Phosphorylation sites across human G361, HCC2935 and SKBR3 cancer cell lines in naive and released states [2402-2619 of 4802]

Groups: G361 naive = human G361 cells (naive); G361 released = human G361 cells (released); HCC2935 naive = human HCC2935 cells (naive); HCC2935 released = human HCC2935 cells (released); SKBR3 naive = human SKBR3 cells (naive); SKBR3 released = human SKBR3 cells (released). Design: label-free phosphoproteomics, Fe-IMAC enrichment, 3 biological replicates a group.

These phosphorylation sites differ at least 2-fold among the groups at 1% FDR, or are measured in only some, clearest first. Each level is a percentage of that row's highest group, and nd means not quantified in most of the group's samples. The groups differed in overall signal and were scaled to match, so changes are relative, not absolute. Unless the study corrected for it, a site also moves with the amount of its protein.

| gene | site | accession | G361 naive | G361 released | HCC2935 naive | HCC2935 released | SKBR3 naive | SKBR3 released |
| --- | --- | --- | --- | --- | --- | --- | --- | --- |
| TLN1 | S2040 | Q9Y490 | 24 | nd | 90 | 100 | 45 | 46 |
| CLN3 | S12 | Q13286 | 41 | 38 | 61 | 70 | 93 | 100 |
| PCNP | T139 | Q8WW12 | 100 | 93 | 32 | 38 | 65 | 66 |
| GCFC2 | S96 and/or T97 | P16383 | 100 | 98 | 28 | 41 | 61 | 67 |
| COL28A1 | S758 | Q2UY09 | 100 | nd | 21 | nd | nd | 36 |
| NFIA | S280 | Q12857 | 24 | 17 | nd | 68 | nd | 100 |
| SH3BP4 | S279 | Q9P0V3 | 27 | 30 | 35 | 58 | 70 | 100 |
| RGL2 | S409 | O15211 | 27 | 31 | 100 | 69 | 75 | 55 |
| DTD1 | S205 | Q8TEA8 | 73 | 100 | 22 | 37 | nd | 55 |
| ARID3A | S81 | Q99856 | 100 | 68 | nd | nd | 17 | nd |
| EEF1D | S133 | P29692 | 100 | 81 | 81 | 83 | 24 | 36 |
| EIF3F | S258 | O00303 | 86 | 78 | 81 | 100 | 26 | 39 |
| SPAG9 | S311 | O60271 | 29 | 35 | 85 | 69 | 100 | 97 |
| TP53BP1 | S1068 | Q12888 | 51 | 48 | 70 | 100 | 33 | 28 |
| MACC1 | S184 | Q6ZN28 | nd | nd | 100 | 96 | 40 | 32 |
| PPP2R3A | S562 | Q06190 | 80 | 100 | 51 | 61 | 24 | nd |
| RBM15B | T532 | Q8NDT2 | 100 | 82 | 34 | 34 | 42 | 39 |
| TNKS1BP1 | S498 | Q9C0C2 | nd | 17 | 51 | 100 | 51 | 50 |
| CHMP3 | S200 | Q9Y3E7 | 44 | 28 | 100 | nd | 35 | 54 |
| ACTR8 | S132 | Q9H981 | 100 | 85 | 40 | 38 | 33 | 52 |
| JPT2 | S97 | Q9H910 | nd | 20 | 82 | 100 | 30 | 77 |
| HTT | S1199 | P42858 | 77 | 75 | 84 | 100 | 40 | 33 |
| EIF2A | S506 | Q9BY44 | 100 | 80 | 31 | 45 | 37 | 52 |
| MKI67 | T2325 | P46013 | 34 | 31 | 100 | 57 | nd | 89 |
| TNFAIP1 | S301 | Q13829 | 35 | nd | 30 | 25 | 100 | 99 |
| GMPR2 | S28 | Q9P2T1 | nd | nd | 80 | 100 | 52 | 45 |
| HPS5 | S534 | Q9UPZ3 | 100 | 92 | 53 | 56 | 33 | 32 |
| CLASP2 | S955 | O75122 | 47 | 44 | 35 | 41 | 100 | 97 |
| NAV2 | S1977 | Q8IVL1 | 100 | 93 | 35 | 42 | nd | nd |
| CDK1/CDK2/CDK3 | Y15 | P06493 | 46 | 38 | 100 | 76 | 71 | 89 |
| TJP3 | S591 | O95049 | nd | nd | 74 | 100 | 33 | 35 |
| MARK2 | S493 | Q7KZI7 | nd | nd | nd | 25 | 90 | 100 |
| CCDC6 | S52 | Q16204 | 18 | nd | 100 | nd | 43 | 52 |
| TACC3 | S434 | Q9Y6A5 | 25 | 28 | 100 | 93 | 75 | 55 |
| PPFIA3 | S17 | O75145 | 100 | 97 | 30 | 41 | 62 | 71 |
| HIVEP1 | S1158 | P15822 | 31 | 31 | 90 | 89 | 100 | 85 |
| WDHD1 | S367 | O75717 | nd | nd | 100 | nd | 17 | nd |
| GPHN | S305 | Q9NQX3 | nd | nd | nd | 23 | 100 | 70 |
| TOR1AIP1 | S215 | Q5JTV8 | 14 | 10 | 100 | 25 | 25 | nd |
| ELFN2 | S619 | Q5R3F8 | nd | nd | 100 | 72 | 51 | 30 |
| KIF23 | S867 | Q02241 | 40 | 35 | 100 | 96 | 81 | 93 |
| RACGAP1 | T249 | Q9H0H5 | 36 | 22 | 80 | 59 | nd | 100 |
| PACSIN3 | S383 | Q9UKS6 | 85 | 82 | 100 | 65 | 22 | nd |
| ARHGAP27 | S466 | Q6ZUM4 | nd | nd | 100 | nd | nd | 17 |
| SPEN | S1918 | Q96T58 | 36 | 24 | 33 | nd | 76 | 100 |
| NSRP1 | T275 | Q9H0G5 | 34 | 40 | 28 | 23 | 90 | 100 |
| MKI67 | S1679 | P46013 | 33 | 41 | 98 | 73 | 88 | 100 |
| MYO9B | S1935 | Q13459 | 100 | nd | 37 | 21 | nd | nd |
| SH3D19 | S369 | Q5HYK7 | 41 | 62 | 45 | 100 | 23 | 19 |
| DOCK7 | S900 | Q96N67 | 100 | 33 | nd | 7 | 63 | nd |
| USP36 | S464 | Q9P275 | 100 | nd | 24 | nd | 54 | 63 |
| CDK11B/CDK11A | S72 | P21127 | 51 | 43 | nd | 13 | 63 | 100 |
| GDI2 | S61 | P50395 | 59 | 45 | 29 | nd | 100 | 92 |
| DOCK10 | S1257 | Q96BY6 | 100 | 96 | 30 | 23 | nd | nd |
| RBM15 | S622 | Q96T37 | 100 | 89 | 32 | 30 | nd | 53 |
| SERBP1 | S25 | Q8NC51 | nd | 43 | 35 | 22 | 65 | 100 |
| MYO9B | S1122 | Q13459 | 100 | 88 | 25 | 16 | 31 | 36 |
| RBM5 | S59 | P52756 | 100 | 88 | 38 | nd | 35 | 42 |
| SMTN | S514 | P53814 | 23 | nd | 100 | 88 | 99 | nd |
| LARP1 | S774 | Q6PKG0 | 46 | 46 | 40 | 50 | 89 | 100 |
| MLF2 | S238 | Q15773 | 84 | 86 | 81 | 100 | 38 | 47 |
| ARID3A | S77 | Q99856 | 100 | 68 | nd | nd | 17 | nd |
| ELF1 | S187 | P32519 | 100 | 74 | 61 | nd | 25 | 35 |
| SEPTIN9 | S80 | Q9UHD8 | 21 | 23 | 52 | nd | 82 | 100 |
| TAOK3 | S331 | Q9H2K8 | 98 | 92 | 100 | nd | 40 | 37 |
| PDE5A | S86 | O76074 | 33 | 24 | nd | nd | 91 | 100 |
| DOCK7 | S180 | Q96N67 | 100 | 79 | 21 | 44 | 78 | 73 |
| FRMD6 | S525 | Q96NE9 | 27 | 56 | 78 | 100 | nd | 49 |
| GSE1 | S909 | Q14687 | 37 | 32 | 99 | 100 | 67 | 59 |
| OPHN1 | S652 | O60890 | 22 | 19 | 96 | 100 | 62 | 57 |
| ATP7A | S357 | Q04656 | 95 | nd | nd | 100 | 36 | 32 |
| LARP1 | S766 | Q6PKG0 | 46 | 45 | 43 | 50 | 88 | 100 |
| FAM110B | S301 | Q8TC76 | 98 | 100 | nd | nd | 17 | nd |
| CRYBG3 | S931 | Q68DQ2 | 38 | 33 | 100 | 79 | 27 | nd |
| GTF3C3 | S43 | Q9Y5Q9 | 78 | 100 | 48 | 47 | 33 | 40 |
| LRRFIP2 | S328 | Q9Y608 | 100 | 82 | 40 | 29 | 74 | 81 |
| NUP214 | S433 | P35658 | 93 | 100 | 37 | 19 | 32 | 30 |
| PABIR1 | S62 | Q96E09 | 67 | 49 | 82 | 100 | 36 | 45 |
| PNPLA2 | S404 | Q96AD5 | 89 | 100 | 22 | 27 | 84 | 71 |
| MYO1C | S864 | O00159 | 41 | 44 | 97 | 100 | 54 | 54 |
| LMNA | S616 | P02545 | 97 | 87 | 100 | 84 | 28 | 32 |
| FAM83H | S514 | Q6ZRV2 | 15 | 17 | nd | 70 | 67 | 100 |
| CARMIL1 | S1094 | Q5VZK9 | 17 | nd | 60 | 45 | 93 | 100 |
| FRMD3 | S24 | A2A2Y4 | nd | nd | 21 | 100 | nd | nd |
| GPATCH8 | S740 | Q9UKJ3 | 100 | 97 | 46 | 36 | 21 | 34 |
| EEF2K | S470 | O00418 | 50 | 100 | 19 | 22 | 55 | 50 |
| ADAM17 | T735 | P78536 | 46 | 39 | 51 | 65 | 100 | 64 |
| CLK3 | S135 | P49761 | 100 | 95 | 36 | 46 | 52 | 52 |
| PSEN2 | S25 | P49810 | 92 | 100 | 51 | 74 | 35 | 49 |
| NAV2 | S1613 | Q8IVL1 | 100 | 92 | 17 | 33 | nd | nd |
| CTTN | S113 | Q14247 | 20 | nd | 46 | nd | 64 | 100 |
| SPEN | T1826 | Q96T58 | 100 | 84 | 33 | 31 | 70 | 80 |
| CERT1 | S373 | Q9Y5P4 | 33 | 37 | 68 | 83 | 80 | 100 |
| SRRM2 | S1421 | Q9UQ35 | 33 | 51 | 90 | 100 | nd | 16 |
| PLCG1 | S1263 | P19174 | nd | nd | 20 | nd | 100 | 67 |
| LEO1 | S630 | Q8WVC0 | 50 | 41 | 54 | 49 | 91 | 100 |
| ZFHX3 | S3432 | Q15911 | nd | nd | 100 | nd | nd | 23 |
| DOCK11 | S12 | Q5JSL3 | 27 | nd | 43 | 59 | 100 | 82 |
| TP53BP1 | S552 | Q12888 | 94 | 100 | 52 | 70 | 34 | 34 |
| TCOF1 | S1257 | Q13428 | 41 | 52 | nd | 19 | 82 | 100 |
| ASPSCR1 | S500 | Q9BZE9 | nd | 26 | 100 | 78 | nd | 45 |
| MYO9A | S1230 | B2RTY4 | 38 | 23 | 100 | 85 | nd | nd |
| MAP4 | S636 | P27816 | 89 | 100 | nd | 32 | 56 | 97 |
| NEDD4L | T473 | Q96PU5 | 18 | 100 | nd | nd | nd | nd |
| GSE1 | S857 | Q14687 | 25 | 26 | nd | 71 | 100 | 94 |
| STAT1 | S727 | P42224 | 32 | 26 | 100 | 67 | 17 | 30 |
| ARHGDIA | S47 | P52565 | 30 | 28 | nd | nd | 100 | 88 |
| CLIC6 | S293 | Q96NY7 | nd | 100 | 97 | 26 | nd | nd |
| IQGAP1 | S330 | P46940 | 31 | nd | 90 | 100 | 55 | 57 |
| TP53BP1 | S1618 | Q12888 | 30 | 29 | 100 | 81 | 50 | 42 |
| MYO10 | S1883 | Q9HD67 | 100 | 51 | 46 | 60 | 27 | 56 |
| HTATSF1 | S529 | O43719 | 30 | nd | 81 | 100 | 46 | 35 |
| EPPK1 | T34 | P58107 | nd | nd | 21 | 23 | 65 | 100 |
| MAST2 | S1256 | Q6P0Q8 | 74 | nd | 22 | nd | 54 | 100 |
| TET2 | S75 | Q6N021 | nd | 24 | nd | nd | nd | 100 |
| TPX2 | S486 | Q9ULW0 | 47 | 32 | 100 | 95 | 98 | 78 |
| RAB25/RAB11B/RAB11A | S79 | P57735 | 37 | 34 | 86 | 100 | 41 | 35 |
| DIP2A | S94 | Q14689 | 65 | 36 | 35 | 29 | 85 | 100 |
| TTYH3 | S519 | Q9C0H2 | 100 | 97 | 26 | nd | nd | nd |
| TMEM131L | S1093 | A2VDJ0 | 36 | 36 | 22 | 39 | 100 | nd |
| PKP4 | S337 | Q99569 | nd | 26 | 87 | 100 | 37 | nd |
| KIF2C | S187 | Q99661 | 21 | nd | 38 | nd | 81 | 100 |
| SPECC1L | S881 | Q69YQ0 | nd | nd | 100 | 77 | 32 | 49 |
| TJP3 | S346 | O95049 | nd | nd | 77 | 100 | 34 | 29 |
| IWS1 | S400 | Q96ST2 | 94 | 100 | 33 | 30 | 49 | 36 |
| MARCKS | S101 | P29966 | 45 | 40 | 97 | 100 | 69 | 38 |
| USP5 | S783 | P45974 | 33 | 30 | 80 | 100 | 82 | 79 |
| SOX10 | S13 | P56693 | 100 | 68 | nd | nd | 19 | nd |
| FXR1 | S406 | P51114 | 90 | 100 | 21 | 21 | 32 | 51 |
| RBBP6 | S873 | Q7Z6E9 | 47 | 100 | 20 | nd | 38 | 32 |
| RERE | S679 | Q9P2R6 | 80 | nd | nd | 25 | nd | 100 |
| POLR1F | S316 | Q3B726 | 100 | 69 | 37 | 37 | 67 | 63 |
| ZFHX3 | S2801 | Q15911 | 39 | 40 | 100 | 96 | 29 | nd |
| RC3H2 | S1119 | Q9HBD1 | nd | 19 | nd | 51 | 100 | nd |
| IQGAP1 | S1443 | P46940 | 20 | 20 | 30 | 53 | nd | 100 |
| TANC2 | T434 | Q9HCD6 | 18 | nd | 100 | nd | nd | nd |
| SRRM1 | S756 | Q8IYB3 | 16 | 31 | 64 | 100 | nd | nd |
| RCC1 | S11 | P18754 | 69 | 70 | 38 | 37 | 100 | 88 |
| LRRFIP1 | S768 | Q32MZ4 | 88 | 70 | nd | 100 | 22 | nd |
| RAB11FIP5 | S538 | Q9BXF6 | 100 | 81 | nd | nd | 35 | 26 |
| XRCC6 | S520 | P12956 | 71 | nd | 100 | 93 | 32 | 37 |
| ARFGAP2 | S240 | Q8N6H7 | nd | 18 | 66 | 100 | nd | nd |
| ESF1 | S198 | Q9H501 | 81 | 70 | 37 | 38 | 91 | 100 |
| MKI67 | S1329 | P46013 | nd | nd | 51 | 28 | 100 | 78 |
| NUCKS1 | T179 | Q9H1E3 | 19 | 22 | 100 | 63 | 67 | 76 |
| FHIP1B | S859 | Q8N612 | nd | nd | 20 | 23 | 59 | 100 |
| NUMA1 | S1862 | Q14980 | 19 | 24 | 53 | 24 | 100 | 76 |
| NFIC | S343 | P08651 | 86 | 100 | 40 | 68 | 45 | 18 |
| PPAN | S359 | Q9NQ55 | 62 | 62 | 40 | 43 | 97 | 100 |
| PLEKHA6 | S777 | Q9Y2H5 | nd | nd | nd | 21 | 85 | 100 |
| LATS1 | S613 | O95835 | 40 | 30 | 49 | 56 | 94 | 100 |
| BAD | S118 | Q92934 | 50 | 20 | 21 | 20 | 71 | 100 |
| JPT1 | S87 | Q9UK76 | 40 | 35 | 91 | 100 | 56 | 78 |
| PDE8A | S359 | O60658 | 28 | 32 | 28 | 37 | 58 | 100 |
| SENP2 | S333 | Q9HC62 | 24 | nd | 70 | 100 | 60 | 47 |
| CHD2 | S1369 and/or S1373 | O14647 | 100 | 84 | nd | nd | 40 | 24 |
| SETX | S947 | Q7Z333 | 99 | 100 | 61 | 73 | 40 | 35 |
| SHANK2 | S1709 | Q9UPX8 | nd | nd | 88 | 100 | 36 | 34 |
| CABLES1 | S168 | Q8TDN4 | 88 | 100 | nd | 40 | 32 | nd |
| PLXNA3/PLXNA1 | S1610 | P51805 | 87 | 100 | 37 | 51 | 34 | 26 |
| RGPD5/RGPD8/RANBP2/… | S788 | Q99666 | 88 | 82 | 67 | 100 | 37 | 42 |
| AIFM1 | S268 | O95831 | 80 | 100 | 53 | 49 | 28 | 29 |
| MAP3K3 | S166 | Q99759 | 100 | 94 | nd | nd | 35 | 32 |
| PEX1 | S1211 | O43933 | 34 | 37 | 52 | 61 | 100 | 71 |
| TP53BP1 | S771 | Q12888 | 40 | 33 | 100 | 96 | nd | nd |
| ICAM1 | T530 | P05362 | 27 | 27 | 100 | 66 | nd | nd |
| STIM2 | S697 | Q9P246 | 29 | 37 | 70 | 74 | 99 | 100 |
| GMIP | S919 | Q9P107 | 60 | 74 | 100 | 84 | 26 | nd |
| PCYT1A | S343 | P49585 | 38 | 36 | 100 | 68 | 57 | 99 |
| ZC3H13 | S875 | Q5T200 | 100 | 81 | nd | nd | 53 | 34 |
| HTATSF1 | S721 | O43719 | 19 | 23 | 69 | 100 | 34 | 36 |
| MAP1B | S1965 | P46821 | 41 | 35 | 90 | 100 | nd | nd |
| ARHGAP45 | S578 | Q92619 | 100 | nd | nd | 23 | nd | nd |
| TUBGCP3 | S896 | Q96CW5 | nd | 34 | 62 | 50 | 100 | 95 |
| CHD7 | S2559 | Q9P2D1 | 100 | 95 | nd | nd | 33 | 30 |
| MACF1 | S280 | Q9UPN3 | 19 | nd | nd | 100 | nd | nd |
| RRP15 | S8 | Q9Y3B9 | 21 | nd | 35 | nd | nd | 100 |
| TGFBR2 | S548 | P37173 | 24 | nd | nd | 100 | 19 | nd |
| NCKIPSD | T181 | Q9NZQ3 | 96 | 79 | 35 | 40 | 95 | 100 |
| GTF2I | T558 | P78347 | 34 | 32 | 83 | 67 | 77 | 100 |
| CEP170 | S356 | Q5SW79 | 100 | 77 | 19 | 39 | nd | nd |
| PHLDB1 | S518 | Q86UU1 | 90 | 100 | 74 | 88 | 28 | nd |
| GZF1 | S613 | Q9H116 | 68 | 66 | 26 | nd | nd | 100 |
| MTDH | S568 | Q86UE4 | 94 | 96 | 35 | 47 | 90 | 100 |
| HMGA2 | S44 | P52926 | 30 | 43 | 100 | 71 | nd | nd |
| ITPRID2 | S803 | P28290 | 22 | 24 | 100 | nd | 37 | 34 |
| SNRK | S518 | Q9NRH2 | 100 | 72 | nd | nd | 25 | 39 |
| MOCS3 | S47 | O95396 | 40 | 35 | nd | nd | 95 | 100 |
| NF1 | S2543 | P21359 | 82 | 100 | nd | nd | 37 | 25 |
| IQSEC2 | S741 | Q5JU85 | nd | nd | 100 | nd | 26 | 32 |
| NHSL1 | S1386 | Q5SYE7 | nd | 100 | 23 | nd | nd | 38 |
| MAP1B | S544 | P46821 | 21 | 16 | nd | 100 | nd | nd |
| PARVA/PARVB | T36 | Q9NVD7 | 56 | 62 | 52 | 100 | 30 | 34 |
| RNF223 | S19 | E7ERA6 | nd | nd | nd | nd | 22 | 100 |
| AKT1S1 | T246 | Q96B36 | 41 | 40 | 65 | 69 | 100 | 93 |
| SF3B1 | T434 | O75533 | 56 | 100 | 27 | 18 | 89 | 22 |
| INPP5F | S1069 | Q9Y2H2 | 100 | 89 | 60 | 49 | 25 | nd |
| CDK1 | T161 | P06493 | 32 | 20 | 91 | nd | 79 | 100 |
| TANC2 | S400 | Q9HCD6 | 36 | 26 | 100 | 78 | 23 | 18 |
| RALGAPA1 | S797 | Q6GYQ0 | 33 | 34 | nd | 93 | 100 | nd |
| CEP250 | S2229 | Q9BV73 | 35 | 38 | 87 | 100 | 43 | nd |
| PTK2 | S910 | Q05397 | nd | 92 | 65 | 100 | 47 | 31 |
| PABIR2 | S119 | Q7Z309 | 80 | 66 | 100 | 69 | 34 | 33 |
| ZFC3H1 | S206 | O60293 | 76 | 100 | 27 | 36 | 59 | 57 |
| ARHGEF2 | S174 | Q92974 | 100 | 85 | 46 | 20 | 88 | 98 |
| UCK1 | S253 | Q9HA47 | 98 | 100 | 35 | 43 | 27 | 26 |
| ANKRD17 | S2047 | O75179 | 100 | 90 | nd | nd | 39 | 32 |
| ANKHD1 | S1679 | Q8IWZ3 | 39 | 36 | 64 | 73 | 100 | 87 |
| CCDC14 | S798 | Q49A88 | 96 | 100 | nd | 77 | 37 | 33 |
| CAMKK1 | S52 | Q8N5S9 | nd | nd | nd | nd | 21 | 100 |
| CIT | S1971 | O14578 | 67 | 80 | 100 | 70 | 33 | 36 |
| CTTNBP2NL | S481 | Q9P2B4 | nd | 100 | nd | 79 | nd | 22 |
| TLN1 | S1641 | Q9Y490 | 28 | 23 | 57 | 100 | 39 | 22 |
| PPP1R18 | S195 | Q6NYC8 | 39 | 31 | 100 | 91 | nd | nd |
| NEK4 | S661 | P51957 | 27 | nd | nd | nd | 51 | 100 |
| SHROOM3 | T576 | Q8TF72 | nd | nd | 86 | 100 | 28 | 24 |
| FAM117A | S207 | Q9C073 | 100 | 84 | 34 | 38 | nd | nd |
| NCK1 | S85 | P16333 | 40 | 39 | 36 | 40 | 68 | 100 |